## Proteome time course of mouse embryonic stem cells (E14TG2a) transitioning to epiblast-like cells over 72 hours (rows 1–211 of 1692)

Mouse E14TG2a embryonic stem cells kept in the naive, pre-implantation-like state were induced to become epiblast-like cells, which resemble the primed, post-implantation epiblast. Whole-cell proteomes were sampled from before induction through minutes, hours and up to three days afterwards. EpiLC induction generally withdraws the naive culture conditions and supplies activin A and FGF2, moving cells along the pluripotency continuum from naive to formative or primed states.

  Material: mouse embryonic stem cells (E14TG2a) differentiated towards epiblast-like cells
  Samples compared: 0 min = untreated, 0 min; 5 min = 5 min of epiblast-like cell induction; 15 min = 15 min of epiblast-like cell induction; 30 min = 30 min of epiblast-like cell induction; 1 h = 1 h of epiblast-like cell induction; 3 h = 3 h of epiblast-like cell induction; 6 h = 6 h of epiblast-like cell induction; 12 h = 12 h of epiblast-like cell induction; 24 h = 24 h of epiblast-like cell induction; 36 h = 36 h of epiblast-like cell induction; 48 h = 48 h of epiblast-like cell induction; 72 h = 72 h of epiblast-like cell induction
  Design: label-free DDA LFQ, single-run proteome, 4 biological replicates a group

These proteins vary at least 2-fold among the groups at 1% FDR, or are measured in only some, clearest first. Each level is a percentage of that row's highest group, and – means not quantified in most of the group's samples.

gene,protein_name,0 min,5 min,15 min,30 min,1 h,3 h,6 h,12 h,24 h,36 h,48 h,72 h
Dnmt3a,DNA (cytosine-5)-methyltransferase 3A,<1,<1,<1,<1,<1,<1,<1,4,28,75,100,73
Dnmt3b,DNA (cytosine-5)-methyltransferase 3B,<1,<1,<1,<1,<1,<1,<1,3,22,71,100,99
Emb,Embigin,<1,<1,<1,<1,<1,<1,<1,2,23,60,92,100
Myof,Myoferlin,81,80,81,80,76,83,91,100,82,43,25,1
Kit,Mast/stem cell growth factor receptor Kit,100,91,87,86,80,56,31,15,3,<1,<1,2
Esrrb,Steroid hormone receptor ERR2,100,97,96,80,80,82,79,67,31,5,3,1
Flnc,Filamin-C,<1,<1,<1,<1,<1,<1,1,2,2,27,100,59
Ahnak,AHNAK nucleoprotein,56,58,56,53,52,68,97,100,73,37,17,3
Bcar1,Breast cancer anti-estrogen resistance protein 1,1,<1,1,1,2,1,8,40,85,100,95,95
Sall2,Sal-like protein 2,<1,–,–,–,–,<1,<1,<1,7,45,74,100
Cpt1a,"Carnitine O-palmitoyltransferase 1, liver isoform",93,85,100,91,98,94,82,61,33,16,10,3
Dmgdh,"Dimethylglycine dehydrogenase, mitochondrial",96,99,100,97,99,86,73,57,32,7,2,1
Serpinb9b,R86,25,22,22,26,25,40,93,100,80,36,16,2
Dnmt3l,DNA (cytosine-5)-methyltransferase 3-like,<1,<1,<1,<1,<1,<1,4,25,69,100,84,27
Grb7,Growth factor receptor-bound protein 7,<1,1,1,<1,<1,<1,<1,2,9,35,69,100
Tdrp,Testis development-related protein,85,87,82,86,93,100,78,74,38,8,2,4
Tfcp2l1,Transcription factor CP2-like protein 1,100,81,83,79,75,75,49,23,9,<1,4,1
Fam25a,Protein FAM25A,70,82,81,100,96,83,79,81,50,30,16,2
Rab11fip5,Rab11 family-interacting protein 5,100,84,80,97,100,93,92,68,31,3,3,–
Soat1,Sterol O-acyltransferase 1,<1,<1,1,<1,1,<1,<1,<1,3,27,64,100
Macroh2a1,Core histone macro-H2A.1,87,94,100,86,85,94,87,74,45,20,13,7
Ckb,Creatine kinase B-type,95,92,89,87,88,100,97,80,51,27,16,8
Slc16a3,Monocarboxylate transporter 4,7,7,9,9,8,7,5,3,30,86,100,85
Hspb1,Heat shock protein beta-1,79,81,83,100,97,88,92,93,97,72,47,8
Tdh,"L-threonine 3-dehydrogenase, mitochondrial",94,95,100,96,90,100,89,80,62,38,24,8
Pea15,Astrocytic phosphoprotein PEA-15,2,2,1,3,2,<1,1,2,24,42,68,100
Lrp2,Low-density lipoprotein receptor-related protein 2,2,<1,–,–,<1,<1,<1,6,49,100,96,76
Zc3hav1,Zinc finger CCCH-type antiviral protein 1,94,100,90,90,90,84,93,94,56,15,5,5
Odc1,Ornithine decarboxylase,<1,<1,–,–,<1,13,44,67,35,100,1,<1
Slc2a3,"Solute carrier family 2, facilitated glucose transporter member 3",83,79,85,83,81,100,87,68,40,10,5,12
Fbxo15,F-box only protein 15,89,86,91,89,100,80,70,49,30,11,5,4
Fkbp10,Peptidyl-prolyl cis-trans isomerase FKBP10,<1,<1,<1,1,<1,<1,<1,<1,2,8,13,100
Bdh1,"D-beta-hydroxybutyrate dehydrogenase, mitochondrial",90,93,98,100,96,93,87,64,45,27,20,11
Apobec2,C->U-editing enzyme APOBEC-2,79,81,82,100,91,75,72,47,32,14,7,3
Acox3,Peroxisomal acyl-coenzyme A oxidase 3,82,93,100,76,73,84,89,76,44,9,6,4
Aldh1l1,Cytosolic 10-formyltetrahydrofolate dehydrogenase,92,91,84,81,87,100,89,81,40,13,8,3
Cobl,Protein cordon-bleu,80,71,62,64,64,62,70,100,69,30,7,3
Trh,Pro-thyrotropin-releasing hormone,3,1,<1,1,2,31,100,44,10,6,2,4
Stat3,Signal transducer and activator of transcription 3,94,87,89,100,91,93,75,53,37,25,16,6
Anxa2,Annexin A2,3,3,5,3,3,9,37,80,100,43,29,9
Icam1,Intercellular adhesion molecule 1,100,90,88,77,79,78,57,41,22,12,11,9
Ckmt1,"Creatine kinase U-type, mitochondrial",84,91,95,85,80,100,83,65,34,14,6,7
Acss1,"Acetyl-coenzyme A synthetase 2-like, mitochondrial",100,94,97,78,75,86,85,61,40,25,9,2
Kif1a,Kinesin-like protein KIF1A,7,7,6,7,7,6,8,6,8,8,8,100
Pcdh1,Protocadherin 1,2,2,–,3,3,3,–,1,16,85,100,34
Zyx,Zyxin,1,2,<1,1,<1,1,1,2,7,15,22,100
Ephx1,Epoxide hydrolase 1,81,84,100,66,61,90,73,53,45,25,18,5
Nab2,NGFI-A-binding protein 2,1,1,2,1,1,100,73,19,2,2,1,2
Epcam,Epithelial cell adhesion molecule,5,4,4,7,6,7,10,12,31,64,66,100
Ripk3,Receptor-interacting serine/threonine-protein kinase 3,63,67,62,74,69,73,79,91,100,48,20,4
Serpinb1a,Leukocyte elastase inhibitor A,90,100,87,68,63,86,67,48,23,4,3,5
Gstt2,Glutathione S-transferase theta-2,2,3,3,2,2,2,2,<1,1,13,55,100
Ephx2,Bifunctional epoxide hydrolase 2,96,97,96,78,73,99,100,77,55,32,22,8
Crmp1,Dihydropyrimidinase-related protein 1,6,5,6,6,7,6,4,6,32,43,52,100
Dazl,Deleted in azoospermia-like,96,82,83,90,100,73,78,99,50,27,9,3
Nr0b1,Nuclear receptor subfamily 0 group B member 1,54,46,43,53,49,62,60,95,100,11,3,–
Bst2,Bone marrow stromal antigen 2,1,2,–,3,–,–,2,4,23,64,66,100
Mme,Neprilysin,68,60,65,65,65,67,100,99,72,27,11,4
Lamb1,Laminin subunit beta-1,5,2,<1,3,<1,1,2,2,2,53,71,100
Fat1,FAT atypical cadherin 1,5,2,5,3,7,39,56,52,39,51,34,100
Cemip2,Cell surface hyaluronidase,3,2,2,2,2,2,10,38,56,100,62,25
Alpl,"Alkaline phosphatase, tissue-nonspecific isozyme",100,97,96,93,93,87,84,66,53,36,26,12
Plcg2,"1-phosphatidylinositol 4,5-bisphosphate phosphodiesterase gamma-2",26,28,25,27,28,26,23,18,15,56,100,91
Glb1,Beta-galactosidase,86,100,96,79,77,85,76,50,26,10,5,4
Cavin1,Caveolae-associated protein 1,1,2,–,–,–,54,100,14,<1,–,–,–
Bhmt,Betaine--homocysteine S-methyltransferase 1,91,92,89,100,99,75,62,42,21,4,2,2
Tpm2,Tropomyosin beta chain,2,2,2,1,<1,1,1,2,7,10,28,100
Aurkc,Aurora kinase C,62,60,71,90,100,67,61,61,49,26,18,5
Yes1,Tyrosine-protein kinase Yes,99,100,93,89,91,94,85,60,39,20,17,25
Fabp3,"Fatty acid-binding protein, heart",100,81,83,72,70,99,82,72,41,20,11,8
Sh3bp1,SH3 domain-binding protein 1,98,92,92,95,100,97,85,64,37,11,7,10
Fgf4,Fibroblast growth factor 4,5,3,2,2,5,6,18,37,65,100,68,10
Trio,Triple functional domain protein,3,3,3,6,3,3,3,4,3,14,39,100
Ap1m2,AP-1 complex subunit mu-2,<1,–,1,–,<1,1,<1,<1,–,<1,5,100
Optn,Optineurin,4,7,5,4,3,5,4,7,42,100,92,82
Klf5,Krueppel-like factor 5,84,82,100,66,82,84,61,63,31,5,6,–
Triml2,Tripartite motif family-like 2,75,75,66,79,76,80,88,100,91,50,44,8
Ptprf,Receptor-type tyrosine-protein phosphatase F,11,6,10,5,2,2,4,5,15,37,41,100
Pramel30,PRAME like 30,53,53,57,73,74,64,71,100,66,21,5,3
Hk1,Hexokinase-1,98,94,100,85,84,91,81,72,47,24,20,19
Ehhadh,Peroxisomal bifunctional enzyme,100,95,98,94,96,92,82,78,54,22,9,6
Nfatc2ip,NFATC2-interacting protein,85,87,89,98,100,86,78,69,45,25,18,13
Dnajc6,Auxilin,86,87,79,85,72,90,83,100,54,14,6,6
Eea1,Early endosome antigen 1,76,81,72,81,73,85,100,97,74,43,19,5
Rhox5,Homeobox protein Rhox5,6,3,8,7,7,9,16,42,49,100,66,25
Tns3,Tensin-3,38,39,33,37,38,41,54,88,100,82,51,13
Cgn,Cingulin,<1,1,2,2,2,2,<1,<1,4,7,36,100
Zfp57,Zinc finger protein 57,60,61,67,67,61,72,97,100,93,65,33,7
Epb41l1,Erythrocyte membrane protein band 4.1 like 1,92,100,86,94,100,91,84,68,65,33,16,5
Vim,Vimentin,87,86,87,84,86,91,100,88,75,51,34,15
Upp1,Uridine phosphorylase 1,93,100,97,98,95,100,91,72,54,44,37,13
Mreg,Melanoregulin,73,86,75,83,100,83,83,71,54,26,18,7
Kyat3,Kynurenine--oxoglutarate transaminase 3,97,99,99,100,97,94,96,82,77,54,38,17
Ly75,Lymphocyte antigen 75,94,76,86,75,79,100,98,94,54,14,9,8
Znrd2,Protein ZNRD2,23,21,20,22,22,20,19,30,48,99,100,77
Anxa1,Annexin A1,49,47,47,46,52,55,80,100,97,69,33,3
Serpinb6c,"Serine (or cysteine) peptidase inhibitor, clade B, member 6c",100,98,94,82,73,95,91,63,40,14,6,–
Lin28a,Protein lin-28 homolog A,14,16,13,17,12,12,16,27,44,74,90,100
Fabp5,Fatty acid-binding protein 5,17,19,17,16,15,17,15,16,18,39,70,100
Acsf2,"Medium-chain acyl-CoA ligase ACSF2, mitochondrial",92,96,100,84,86,91,90,79,61,33,25,17
Lire1,LINE-1 retrotransposable element ORF1 protein,36,42,42,51,61,80,92,73,69,100,26,10
Ak4,"Adenylate kinase 4, mitochondrial",98,100,99,97,96,100,86,89,62,26,22,15
Mtarc2,Mitochondrial amidoxime reducing component 2,95,98,100,90,91,88,78,71,56,31,16,17
Ca2,Carbonic anhydrase 2,22,24,22,26,25,27,37,56,68,90,100,89
Pcbp4,Poly(rC)-binding protein 4,9,8,9,8,6,9,10,26,34,38,52,100
Bend3,BEN domain-containing protein 3,20,20,20,24,21,20,24,31,49,100,93,99
Enox1,Ecto-NOX disulfide-thiol exchanger 1,2,3,4,6,5,4,3,35,100,68,20,5
Kdm3a,Lysine-specific demethylase 3A,83,86,83,96,94,98,100,100,92,60,38,22
Pdlim7,PDZ and LIM domain protein 7,8,5,6,12,8,4,7,12,26,58,71,100
Renbp,N-acylglucosamine 2-epimerase,85,87,88,76,69,100,78,68,42,22,13,7
Uap1l1,UDP-N-acetylhexosamine pyrophosphorylase-like protein 1,91,90,91,75,81,97,100,72,43,22,16,32
Lap3,Cytosol aminopeptidase,97,98,96,100,99,95,90,74,52,37,33,26
Stat1,Signal transducer and activator of transcription 1,78,94,84,98,100,66,66,68,49,25,13,6
Ass1,Argininosuccinate synthase,100,86,91,84,90,90,89,72,59,36,27,19
Dpp4,Dipeptidyl peptidase 4,83,92,91,86,83,100,79,50,45,24,15,5
Mov10,Putative helicase MOV-10,99,95,94,92,90,92,89,93,100,57,38,20
Isoc2a,Isochorismatase domain-containing protein 2A,100,93,98,87,92,92,92,75,62,38,26,12
H2-K1,"H-2 class I histocompatibility antigen, K-B alpha chain",9,9,10,11,11,10,5,6,13,20,65,100
Crabp2,Cellular retinoic acid-binding protein 2,6,6,3,7,–,–,9,6,21,50,100,59
Acsl4,Long-chain-fatty-acid--CoA ligase 4,28,27,29,31,30,25,23,29,48,87,94,100
Pgm2,Phosphopentomutase,97,100,93,92,93,94,88,85,70,39,28,21
Ina,Alpha-internexin,3,–,–,–,–,–,–,–,22,46,66,100
Nt5dc2,5'-nucleotidase domain containing 2,15,16,17,13,16,15,15,15,22,46,76,100
Irgm1,Immunity-related GTPase family M protein 1,7,6,6,14,12,7,10,26,40,100,83,29
Utf1,Undifferentiated embryonic cell transcription factor 1,16,15,19,21,18,14,20,50,99,97,100,89
Erap1,Endoplasmic reticulum aminopeptidase 1,5,7,7,9,5,8,8,4,11,50,100,56
Morc1,MORC family CW-type zinc finger protein 1,52,52,51,47,46,44,56,78,100,87,41,7
Tdrd12,Putative ATP-dependent RNA helicase TDRD12,5,5,3,4,4,3,4,5,19,100,35,7
Isyna1,Inositol-3-phosphate synthase 1,26,26,25,28,30,24,23,28,53,73,100,100
Mfge8,Lactadherin,89,78,83,90,100,77,77,62,65,26,12,8
Hmces,Abasic site processing protein HMCES,45,39,38,38,37,40,50,92,100,32,19,11
Ulk1,Serine/threonine-protein kinase,97,88,88,73,78,100,78,61,46,25,14,11
Rarg,Retinoic acid receptor gamma,6,7,6,12,12,7,15,47,98,100,46,38
Iqgap2,Ras GTPase-activating-like protein IQGAP2,72,72,69,57,60,72,63,51,35,4,13,100
Cep55,Centrosomal protein of 55 kDa,75,65,65,71,72,79,86,100,85,54,36,17
Eng,Endoglin,82,78,82,86,100,78,78,78,70,44,16,9
Xaf1,XIAP-associated factor 1,100,90,87,75,67,93,75,53,15,4,11,–
Vrtn,Vertnin,9,–,–,7,–,–,8,9,3,58,100,97
Capn1,Calpain-1 catalytic subunit,100,95,86,83,81,83,85,63,51,25,12,15
Gss,Glutathione synthetase,93,97,90,94,100,99,100,92,63,41,30,19
Galnt1,Polypeptide N-acetylgalactosaminyltransferase 1,90,95,98,72,78,100,88,62,49,21,16,11
Jade1,Protein Jade-1,100,96,96,95,99,94,96,97,87,76,45,21
Fads2,Acyl-CoA 6-desaturase,28,25,27,32,30,23,19,28,44,61,100,99
Hebp1,Heme-binding protein 1,98,98,100,96,93,96,91,95,97,63,45,22
Mtmr12,Myotubularin-related protein 12,100,93,85,93,92,90,84,85,66,46,33,17
Marcks,Myristoylated alanine-rich C-kinase substrate,25,23,22,20,22,22,26,30,50,46,62,100
Macroh2a2,Core histone macro-H2A.2,96,89,100,84,83,90,82,66,36,21,21,33
Ifrd1,Interferon-related developmental regulator 1,8,7,7,–,4,5,7,13,16,69,100,69
Tuba3a,Tubulin alpha-3 chain,85,81,83,100,99,89,73,78,70,55,38,16
Enpp3,Ectonucleotide pyrophosphatase/phosphodiesterase family member 3,–,–,–,–,3,–,–,7,43,100,61,38
Capn5,Calpain-5,90,100,92,72,65,76,47,28,22,8,10,15
S100a13,Protein S100-A13,68,87,87,56,55,100,94,70,40,13,5,–
Elmo2,Engulfment and cell motility protein 2,100,97,87,95,86,89,82,87,48,25,10,13
Mavs,Mitochondrial antiviral-signaling protein,96,91,100,94,93,90,88,87,66,32,19,18
Arhgdib,Rho GDP-dissociation inhibitor 2,4,6,5,–,4,3,4,24,86,100,68,14
Rnf213,E3 ubiquitin-protein ligase RNF213,98,100,94,98,98,98,90,67,41,28,37,37
Psmb10,Proteasome subunit beta type-10,–,<1,–,–,–,–,–,–,8,92,100,32
Col18a1,Collagen alpha-1(XVIII) chain,11,10,11,20,16,12,15,34,97,60,100,62
Idh2,"Isocitrate dehydrogenase [NADP], mitochondrial",94,95,100,83,87,98,87,79,65,39,32,28
Krt8,"Keratin, type II cytoskeletal 8",3,5,8,8,1,2,7,6,8,9,13,100
Fblim1,Filamin-binding LIM protein 1,99,96,86,94,100,99,90,78,50,34,17,20
Gaa,Lysosomal alpha-glucosidase,95,86,100,71,64,92,72,45,23,15,11,27
Jup,Junction plakoglobin,77,63,63,56,50,64,91,100,69,37,25,28
Dppa5a,Developmental pluripotency-associated protein 5A,60,63,60,72,74,81,88,98,100,82,46,19
Htra1,Serine protease HTRA1,4,6,11,–,2,6,31,100,81,39,25,14
Ostf1,Osteoclast-stimulating factor 1,100,92,87,86,87,89,89,74,56,41,28,20
Lima1,LIM domain and actin-binding protein 1,99,100,98,81,85,96,82,70,50,37,30,26
Pfkp,"ATP-dependent 6-phosphofructokinase, platelet type",79,78,76,80,76,79,83,97,100,62,42,17
Zic3,Zinc finger protein ZIC 3,16,13,18,11,12,33,71,85,100,79,74,61
Llgl2,LLGL scribble cell polarity complex component 2,77,81,76,93,89,79,80,100,75,36,20,23
Rcn1,Reticulocalbin-1,100,94,95,93,95,90,79,75,54,37,33,24
Tbc1d13,TBC1 domain family member 13,94,96,92,96,91,100,90,88,59,43,36,26
Hspg2,Basement membrane-specific heparan sulfate proteoglycan core protein,12,4,5,4,7,24,65,100,63,26,20,50
Znf462,Zinc finger protein 462,32,29,29,20,29,30,44,88,85,76,83,100
Itpk1,Inositol-tetrakisphosphate 1-kinase,78,78,70,89,83,77,71,100,80,37,29,25
Kdm2b,Lysine-specific demethylase 2B,25,25,25,24,22,23,26,63,100,60,39,23
Otx2,Homeobox protein OTX2,–,–,–,–,–,6,–,20,58,62,62,100
Gabarapl2,Gamma-aminobutyric acid receptor-associated protein-like 2,31,33,33,85,100,47,41,39,38,26,9,10
Krt18,"Keratin, type I cytoskeletal 18",11,15,19,6,6,–,4,4,6,12,16,100
Plec,Plectin,32,31,30,27,25,43,98,100,78,60,58,51
Pphln1,Periphilin-1,21,21,16,17,18,17,18,15,14,90,85,100
Adk,Adenosine kinase,32,34,34,29,32,32,28,28,40,72,93,100
Grb10,Growth factor receptor-bound protein 10,18,19,16,18,16,20,28,29,33,43,65,100
Rhpn2,Rhophilin-2,16,16,19,12,17,18,19,31,88,100,73,66
Acot9,"Acyl-coenzyme A thioesterase 9, mitochondrial",87,97,100,90,90,96,99,98,84,55,42,29
Adgre5,Adhesion G protein-coupled receptor E5,84,84,63,100,82,72,84,58,20,9,–,–
Zmynd8,"Zinc finger, MYND-type containing 8",21,22,21,13,21,22,22,24,19,35,63,100
Snap47,Synaptosomal-associated protein 47,13,12,12,17,13,15,28,53,83,100,54,70
Myh10,Myosin-10,29,30,30,28,30,29,28,28,33,38,58,100
Myo6,Unconventional myosin-VI,87,100,95,71,86,97,88,68,55,14,9,29
Esyt1,Extended synaptotagmin-1,96,100,96,82,91,91,86,74,70,39,30,26
Itga3,Integrin alpha-3,16,21,25,22,23,10,19,52,60,80,100,97
Slc38a2,Sodium-coupled neutral amino acid symporter 2,–,–,3,–,–,6,–,8,66,100,44,12
Fbxo6,F-box only protein 6,85,69,75,67,82,98,100,72,36,20,10,12
Cyp4f16,Cytochrome P450 CYP4F16,78,87,100,86,98,97,94,54,38,16,15,26
Gemin5,Gem-associated protein 5,36,35,32,38,40,33,34,38,52,72,92,100
Hexa,Beta-hexosaminidase subunit alpha,88,100,94,90,77,88,82,52,25,16,19,31
Esrp1,Epithelial splicing regulatory protein 1,17,–,16,9,13,8,18,3,24,63,78,100
Plekha1,Pleckstrin homology domain-containing family A member 1,13,16,11,11,13,11,13,19,49,85,94,100
Skp2,S-phase kinase-associated protein 2,19,16,14,20,25,27,54,100,97,94,53,32
Dpysl2,Dihydropyrimidinase-related protein 2,64,64,60,68,66,62,58,46,39,22,23,100
Styxl2,Serine/threonine/tyrosine-interacting-like protein 2,9,3,6,5,8,6,20,100,40,32,5,–
Ctsa,Lysosomal protective protein,85,100,97,61,58,72,68,45,27,18,16,20
Hgh1,Protein HGH1 homolog,32,28,29,31,28,27,31,35,45,74,92,100
Acadm,"Medium-chain specific acyl-CoA dehydrogenase, mitochondrial",98,96,100,89,85,93,88,77,64,43,37,29
Wdr19,WD repeat-containing protein 19,–,6,5,100,77,37,40,28,13,12,6,5
Plekhf1,Pleckstrin homology domain-containing family F member 1,66,69,60,81,81,96,100,96,57,50,33,13
Slc12a7,Solute carrier family 12 member 7,96,100,98,96,92,97,90,69,47,32,31,30
Ptgfrn,Prostaglandin F2 receptor negative regulator,100,88,93,76,77,81,74,63,44,15,23,30
Prep,Prolyl endopeptidase,98,100,97,97,95,100,97,92,71,48,38,40
Pkp2,Plakophilin-2,18,10,6,7,8,5,13,20,69,100,85,71

Naive-associated proteins such as Esrrb, Tfcp2l1, Kit and Fbxo15 start high and decline over the hours after induction, Kit and Tfcp2l1 earliest, reaching low levels by 36–72 hours. From about 24 hours the de novo DNA methyltransferases Dnmt3a and Dnmt3b accumulate, alongside the post-implantation factor Sall2 and Lrp2, consistent with epigenetic remodelling on exit from naive pluripotency. Dnmt3l rises transiently, peaking at 36 hours and dropping again by 72 hours.